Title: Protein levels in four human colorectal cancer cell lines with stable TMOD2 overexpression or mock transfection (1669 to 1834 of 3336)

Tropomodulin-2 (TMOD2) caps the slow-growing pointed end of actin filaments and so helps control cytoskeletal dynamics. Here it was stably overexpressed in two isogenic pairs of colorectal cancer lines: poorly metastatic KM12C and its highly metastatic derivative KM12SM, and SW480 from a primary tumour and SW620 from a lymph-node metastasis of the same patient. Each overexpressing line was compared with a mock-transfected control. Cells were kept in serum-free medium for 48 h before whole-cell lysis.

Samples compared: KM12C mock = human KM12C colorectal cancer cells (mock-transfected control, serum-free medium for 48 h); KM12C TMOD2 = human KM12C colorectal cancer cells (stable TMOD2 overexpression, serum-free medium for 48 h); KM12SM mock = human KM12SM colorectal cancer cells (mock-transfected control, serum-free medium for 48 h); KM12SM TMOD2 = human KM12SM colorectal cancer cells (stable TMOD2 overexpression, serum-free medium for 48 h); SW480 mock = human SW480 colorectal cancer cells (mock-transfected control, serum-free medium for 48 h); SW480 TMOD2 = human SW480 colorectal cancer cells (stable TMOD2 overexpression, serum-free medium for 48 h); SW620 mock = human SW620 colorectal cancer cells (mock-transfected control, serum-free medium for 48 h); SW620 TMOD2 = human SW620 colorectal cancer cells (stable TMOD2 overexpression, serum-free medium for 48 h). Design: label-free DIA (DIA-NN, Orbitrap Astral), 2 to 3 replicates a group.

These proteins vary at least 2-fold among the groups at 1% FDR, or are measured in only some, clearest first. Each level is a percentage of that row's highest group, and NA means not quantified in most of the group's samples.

gene,accession,name,KM12C mock,KM12C TMOD2,KM12SM mock,KM12SM TMOD2,SW480 mock,SW480 TMOD2,SW620 mock,SW620 TMOD2
POLR2B,P30876,DNA-directed RNA polymerase II subunit RPB2,64,71,62,48,83,77,96,100
SH3BP4,Q9P0V3,SH3 domain-binding protein 4,46,40,44,39,75,100,45,34
COG5,Q9UP83,Conserved oligomeric Golgi complex subunit 5,69,82,85,100,47,48,41,44
ZNHIT6,Q9NWK9,Box C/D snoRNA protein 1,78,88,30,45,100,90,46,65
CSDE1,O75534,Cold shock domain-containing protein E1,97,90,68,46,77,85,100,92
SCCPDH,Q8NBX0,Saccharopine dehydrogenase-like oxidoreductase,52,37,48,30,70,65,100,94
ABCF3,Q9NUQ8,ATP-binding cassette sub-family F member 3,97,100,90,86,78,75,49,46
NDUFA4,O00483,Cytochrome c oxidase subunit NDUFA4,98,77,45,100,58,42,73,63
GNAQ,P50148,Guanine nucleotide-binding protein G(q) subunit alpha,83,83,100,77,68,60,36,35
MTFP1,Q9UDX5,Mitochondrial fission process protein 1,89,100,76,65,40,42,44,47
ENO3,P13929,Beta-enolase,45,41,39,32,21,35,55,100
TTC1,Q99614,Tetratricopeptide repeat protein 1,38,84,69,78,100,96,97,63
NME4,O00746,"Nucleoside diphosphate kinase, mitochondrial",27,NA,NA,NA,36,32,91,100
HNMT,P50135,Histamine N-methyltransferase,100,71,40,74,32,NA,13,NA
YRDC,Q86U90,Threonylcarbamoyl-AMP synthase,49,55,62,25,51,58,98,100
DCAF1,Q9Y4B6,DDB1- and CUL4-associated factor 1,42,40,47,68,100,75,63,62
SNX6,Q9UNH7,Sorting nexin-6,94,100,95,99,66,63,50,53
ARFGAP3,Q9NP61,ADP-ribosylation factor GTPase-activating protein 3,100,90,58,35,41,48,69,41
LTV1,Q96GA3,Protein LTV1 homolog,57,71,42,43,100,79,92,99
COG6,Q9Y2V7,Conserved oligomeric Golgi complex subunit 6,80,81,96,100,39,46,46,41
EIF5A,P63241,Eukaryotic translation initiation factor 5A-1,90,47,53,93,91,59,100,55
YIPF3,Q9GZM5,Protein YIPF3,85,100,80,58,19,50,66,58
ARPC1A,Q92747,Actin-related protein 2/3 complex subunit 1A,100,99,60,62,41,40,81,69
AIFM1,O95831,"Apoptosis-inducing factor 1, mitochondrial",71,70,75,49,62,59,100,93
ORC3,Q9UBD5,Origin recognition complex subunit 3,27,41,59,59,100,95,63,68
NDRG2,Q9UN36,Protein NDRG2,100,72,NA,NA,NA,62,33,14
TMED4,Q7Z7H5,Transmembrane emp24 domain-containing protein 4,100,87,93,83,59,54,52,47
ESYT2,A0FGR8,Extended synaptotagmin-2,75,60,84,100,48,50,87,73
NEO1,Q92859,Neogenin,100,91,37,53,29,36,36,41
FADS2,O95864,Acyl-CoA 6-desaturase,77,79,38,100,25,NA,NA,NA
UQCR10,Q9UDW1,Cytochrome b-c1 complex subunit 9,57,59,61,100,17,22,26,27
CORO1B,Q9BR76,Coronin-1B,100,87,47,65,62,71,88,82
KPNA4,O00629,Importin subunit alpha-3,33,32,44,41,100,88,56,49
PSMB10,P40306,Proteasome subunit beta type-10,35,48,78,100,26,32,34,54
ARAP3,Q8WWN8,"Arf-GAP with Rho-GAP domain, ANK repeat and PH domain-containing protein 3",NA,10,NA,NA,66,100,10,30
GOLPH3,Q9H4A6,Golgi phosphoprotein 3,100,63,87,81,36,37,68,61
SNX5,Q9Y5X3,Sorting nexin-5,100,80,83,100,72,75,46,52
VTI1A,Q96AJ9,Vesicle transport through interaction with t-SNAREs homolog 1A,25,32,31,38,76,100,63,54
ENAH,Q8N8S7,Protein enabled homolog,68,60,100,81,49,52,69,45
DHRS4,Q9BTZ2,Dehydrogenase/reductase SDR family member 4,80,66,54,100,56,58,41,47
OAS2,P29728,2'-5'-oligoadenylate synthase 2,13,100,NA,NA,NA,NA,NA,NA
CLPTM1,O96005,Putative lipid scramblase CLPTM1,95,100,59,35,71,83,63,65
DIABLO,Q9NR28,Diablo IAP-binding mitochondrial protein,63,100,62,64,32,42,54,46
RAP1BL/RAP1B,A6NIZ1,Ras-related protein Rap-1b-like protein,100,82,89,87,35,40,50,52
TSPAN6,O43657,Tetraspanin-6,58,61,45,100,57,26,74,87
CEMIP2,Q9UHN6,Cell surface hyaluronidase CEMIP2,75,97,100,57,46,45,49,51
IMPDH1,P20839,Inosine-5'-monophosphate dehydrogenase 1,54,58,58,64,100,89,53,41
SPAG5,Q96R06,Sperm-associated antigen 5,34,45,75,46,100,86,54,71
COG1,Q8WTW3,Conserved oligomeric Golgi complex subunit 1,92,94,100,93,62,61,83,41
DCUN1D3,Q8IWE4,DCN1-like protein 3,25,30,59,33,100,79,52,50
MOB1B/MOB1A,Q7L9L4,MOB kinase activator 1B,67,71,60,50,81,100,44,63
MACROH2A2,Q9P0M6,Core histone macro-H2A.2,NA,NA,NA,NA,23,40,94,100
SCD,O00767,Stearoyl-CoA desaturase,62,74,41,78,78,85,100,88
POGLUT1,Q8NBL1,Protein O-glucosyltransferase 1,100,78,64,84,36,37,63,61
PEX11B,O96011,Peroxisomal membrane protein 11B,100,92,88,76,34,31,46,41
SLC25A1,P53007,"Tricarboxylate transport protein, mitochondrial",100,96,72,71,49,50,53,57
ESPL1,Q14674,Separin,30,37,35,30,98,100,47,69
DNM2,P50570,Dynamin-2,81,80,79,100,52,50,66,72
SSRP1,Q08945,FACT complex subunit SSRP1,44,54,64,100,63,55,49,49
QDPR,P09417,Dihydropteridine reductase,74,64,49,39,52,48,68,100
SELENOS,Q9BQE4,Selenoprotein S,94,100,31,32,36,34,74,68
CGN,Q9P2M7,Cingulin,81,70,100,46,28,17,58,73
PPP2R5D,Q14738,Serine/threonine-protein phosphatase 2A 56 kDa regulatory subunit delta isoform,76,68,100,82,47,51,47,47
SERPINB9,P50453,Serpin B9,NA,NA,NA,NA,100,96,33,38
HIKESHI,Q53FT3,Protein Hikeshi,34,40,30,53,69,56,85,100
OSTM1,Q86WC4,Osteopetrosis-associated transmembrane protein 1,37,40,24,26,79,100,68,78
HARS2,P49590,"Histidine--tRNA ligase, mitochondrial",82,81,100,78,43,44,46,55
IFIT5,Q13325,Interferon-induced protein with tetratricopeptide repeats 5,85,100,64,79,53,24,60,57
PROSER2,Q86WR7,Proline and serine-rich protein 2,27,35,56,27,88,100,21,22
ACAD9,Q9H845,"Complex I assembly factor ACAD9, mitochondrial",45,42,62,61,100,95,66,68
TSPYL1,Q9H0U9,Testis-specific Y-encoded-like protein 1,33,29,21,31,100,82,50,52
ETV3,P41162,ETS translocation variant 3,19,20,NA,15,74,100,15,24
LYPLAL1,Q5VWZ2,Lysophospholipase-like protein 1,63,67,72,28,79,82,75,100
UBQLN2,Q9UHD9,Ubiquilin-2,31,47,39,24,64,58,100,85
RRP1,P56182,Ribosomal RNA processing protein 1 homolog A,54,69,50,46,100,92,50,55
ALDH5A1,P51649,"Succinate-semialdehyde dehydrogenase, mitochondrial",77,56,56,100,42,46,47,70
STEEP1,Q9H5V9,STING ER exit protein,47,50,40,37,82,100,65,63
TOR1B,O14657,Torsin-1B,35,50,37,25,100,97,50,48
DGAT1,O75907,Diacylglycerol O-acyltransferase 1,55,100,90,54,41,22,27,30
CCNA2,P20248,Cyclin-A2,42,51,100,26,76,75,49,58
RAD23B,P54727,UV excision repair protein RAD23 homolog B,33,35,55,32,100,77,80,44
VTA1,Q9NP79,Vacuolar protein sorting-associated protein VTA1 homolog,74,79,79,62,48,46,100,74
MTCL2,O94964,Microtubule cross-linking factor 2,NA,NA,24,NA,86,91,65,100
WLS,Q5T9L3,Protein wntless homolog,47,54,92,100,83,70,33,NA
MPP7,Q5T2T1,MAGUK p55 subfamily member 7,66,85,75,67,25,36,100,43
KANK2,Q63ZY3,KN motif and ankyrin repeat domain-containing protein 2,22,31,33,35,69,100,51,91
ARHGAP45,Q92619,Rho GTPase-activating protein 45,79,74,100,75,23,54,14,19
GPALPP1,Q8IXQ4,GPALPP motifs-containing protein 1,49,58,49,59,100,100,60,34
STAP2,Q9UGK3,Signal-transducing adaptor protein 2,100,81,94,78,84,85,27,42
FDXR,P22570,"NADPH:adrenodoxin oxidoreductase, mitochondrial",100,82,48,70,59,71,53,50
UPF3A,Q9H1J1,Regulator of nonsense transcripts 3A,16,17,44,30,33,44,86,100
LARS2,Q15031,"Leucine--tRNA ligase, mitochondrial",60,76,79,100,63,51,46,53
PARD6B,Q9BYG5,Partitioning defective 6 homolog beta,53,55,37,32,100,88,62,62
CEP97,Q8IW35,Centrosomal protein of 97 kDa,22,48,96,38,86,82,87,100
PPT1,P50897,Palmitoyl-protein thioesterase 1,79,79,100,84,36,51,51,52
NUP88,Q99567,Nuclear pore complex protein Nup88,43,47,63,62,100,79,67,70
TMEM214,Q6NUQ4,Transmembrane protein 214,90,100,92,81,66,74,48,53
TXLNG,Q9NUQ3,Gamma-taxilin,49,53,54,63,94,97,87,100
FOXRED2,Q8IWF2,FAD-dependent oxidoreductase domain-containing protein 2,63,44,NA,26,78,66,51,100
GPS1,Q13098,COP9 signalosome complex subunit 1,75,76,55,46,79,67,92,100
EVPL,Q92817,Envoplakin,47,56,40,40,86,100,71,91
LARP7,Q4G0J3,La-related protein 7,100,82,89,76,75,73,47,45
COQ6,Q9Y2Z9,"Ubiquinone biosynthesis monooxygenase COQ6, mitochondrial",79,75,65,100,26,25,29,38
RCC1,P18754,Regulator of chromosome condensation,78,83,100,46,70,53,67,67
GNL1,P36915,Guanine nucleotide-binding protein-like 1,60,47,63,64,87,100,97,92
HGH1,Q9BTY7,Protein HGH1 homolog,47,100,82,98,41,47,51,49
NEK7,Q8TDX7,Serine/threonine-protein kinase Nek7,87,100,81,61,48,42,40,58
AKT1S1,Q96B36,Proline-rich AKT1 substrate 1,53,53,30,56,100,99,59,21
ERBB2,P04626,Receptor tyrosine-protein kinase erbB-2,90,90,100,92,95,52,22,28
TRAPPC13,A5PLN9,Trafficking protein particle complex subunit 13,89,87,100,99,47,51,39,41
RIPOR1,Q6ZS17,Rho family-interacting cell polarization regulator 1,52,49,70,29,39,47,86,100
SCIN,Q9Y6U3,Scinderin,20,19,100,86,NA,NA,NA,NA
BAIAP2L1,Q9UHR4,BAR/IMD domain-containing adapter protein 2-like 1,63,66,100,70,75,69,42,43
COG8,Q96MW5,Conserved oligomeric Golgi complex subunit 8,71,79,100,99,44,46,58,46
NADSYN1,Q6IA69,Glutamine-dependent NAD(+) synthetase,55,65,62,100,34,34,72,79
L1RE1,Q9UN81,LINE-1 retrotransposable element ORF1 protein,34,100,68,53,49,48,65,40
MAPRE1,Q15691,Microtubule-associated protein RP/EB family member 1,58,56,55,42,98,100,78,67
GATB,O75879,"Glutamyl-tRNA(Gln) amidotransferase subunit B, mitochondrial",56,56,100,80,36,41,52,48
CBX2,Q14781,Chromobox protein homolog 2,23,55,68,48,65,92,88,100
SEPHS2,Q99611,"Selenide, water dikinase 2",85,100,56,56,31,30,44,32
RAB6D/RAB6C,Q53S08,Ras-related protein Rab-6D,65,71,86,100,35,47,76,78
POLB,P06746,DNA polymerase beta,60,56,100,94,44,51,38,46
FUT4,P22083,"Alpha-(1,3)-fucosyltransferase 4",17,34,NA,53,21,NA,100,60
POLRMT,O00411,"DNA-directed RNA polymerase, mitochondrial",72,73,53,45,76,83,97,100
ARFIP2,P53365,Arfaptin-2,100,90,80,68,65,47,62,60
ATP9A,O75110,Probable phospholipid-transporting ATPase IIA,64,51,67,71,100,78,49,35
PORCN,Q9H237,Protein-serine O-palmitoleoyltransferase porcupine,NA,18,NA,NA,33,37,50,100
TOE1,Q96GM8,Target of EGR1 protein 1,64,75,100,48,34,28,26,35
LCLAT1,Q6UWP7,Lysocardiolipin acyltransferase 1,67,61,43,51,92,100,70,75
NLE1,Q9NVX2,Notchless protein homolog 1,53,56,97,100,70,58,39,44
FUCA1,P04066,Tissue alpha-L-fucosidase,84,100,79,41,74,98,53,47
NEDD8,Q15843,Ubiquitin-like protein NEDD8,73,77,91,100,62,49,56,71
CCDC86,Q9H6F5,Coiled-coil domain-containing protein 86,42,35,42,31,88,100,86,80
HNRNPA1,P09651,Heterogeneous nuclear ribonucleoprotein A1,69,70,66,48,59,71,100,100
DDX49,Q9Y6V7,Probable ATP-dependent RNA helicase DDX49,76,100,59,71,47,46,81,81
THOC7,Q6I9Y2,THO complex subunit 7,33,41,53,46,89,100,81,78
RIOX2,Q8IUF8,Ribosomal oxygenase 2,91,95,64,100,83,35,93,79
RXRB,P28702,Retinoic acid receptor RXR-beta,NA,22,89,100,64,54,84,82
MTCH2,Q9Y6C9,Mitochondrial carrier homolog 2,75,81,81,96,49,49,91,100
RUFY1,Q96T51,RUN and FYVE domain-containing protein 1,96,92,100,97,59,72,52,48
ADAM10,O14672,Disintegrin and metalloproteinase domain-containing protein 10,100,100,67,63,53,45,53,62
CDK8,P49336,Cyclin-dependent kinase 8,37,33,45,55,87,100,61,32
ARHGEF16,Q5VV41,Rho guanine nucleotide exchange factor 16,100,86,94,40,51,48,53,78
TAGLN,Q01995,Transgelin,NA,NA,NA,NA,33,58,100,69
P3H3,Q8IVL6,Prolyl 3-hydroxylase 3,21,NA,NA,NA,100,94,34,22
RHEB,Q15382,GTP-binding protein Rheb,38,41,71,46,100,97,53,56
FOXO1,Q12778,Forkhead box protein O1,93,58,100,75,NA,NA,NA,11
RBMS1,P29558,"RNA-binding motif, single-stranded-interacting protein 1",36,33,40,28,77,95,94,100
CLDN7,O95471,Claudin-7,50,69,100,86,50,21,NA,NA
DNAJB14,Q8TBM8,DnaJ homolog subfamily B member 14,94,100,42,58,59,57,44,10
FUT8,Q9BYC5,"Alpha-(1,6)-fucosyltransferase",42,34,46,53,45,39,45,100
EIF2B4,Q9UI10,Translation initiation factor eIF2B subunit delta,55,59,58,39,100,95,82,74
RMDN3,Q96TC7,Regulator of microtubule dynamics protein 3,82,87,92,100,37,42,53,72
ALG3,Q92685,"Dol-P-Man:Man(5)GlcNAc(2)-PP-Dol alpha-1,3-mannosyltransferase",55,59,66,21,100,57,36,37
ABI1,Q8IZP0,Abl interactor 1,86,87,91,100,47,56,47,61
NCR3LG1,Q68D85,Natural cytotoxicity triggering receptor 3 ligand 1,59,75,28,51,42,43,100,69
STXBP3,O00186,Syntaxin-binding protein 3,72,85,100,89,69,61,45,54
IGFBP2,P18065,Insulin-like growth factor-binding protein 2,100,95,68,NA,16,NA,25,NA
TRAPPC8,Q9Y2L5,Trafficking protein particle complex subunit 8,62,63,76,100,30,39,24,33
CBX5,P45973,Chromobox protein homolog 5,63,35,49,41,61,92,100,72
KIF2C,Q99661,Kinesin-like protein KIF2C,45,55,100,50,65,67,49,60
PNO1,Q9NRX1,RNA-binding protein PNO1,56,71,51,36,100,97,72,90
DKC1,O60832,H/ACA ribonucleoprotein complex subunit DKC1,58,51,66,46,73,68,100,85
PLD3,Q8IV08,5'-3' exonuclease PLD3,96,100,79,90,46,65,50,47
PSEN1,P49768,Presenilin-1,85,89,100,91,62,55,32,36
OSTF1,Q92882,Osteoclast-stimulating factor 1,78,100,97,92,54,43,47,56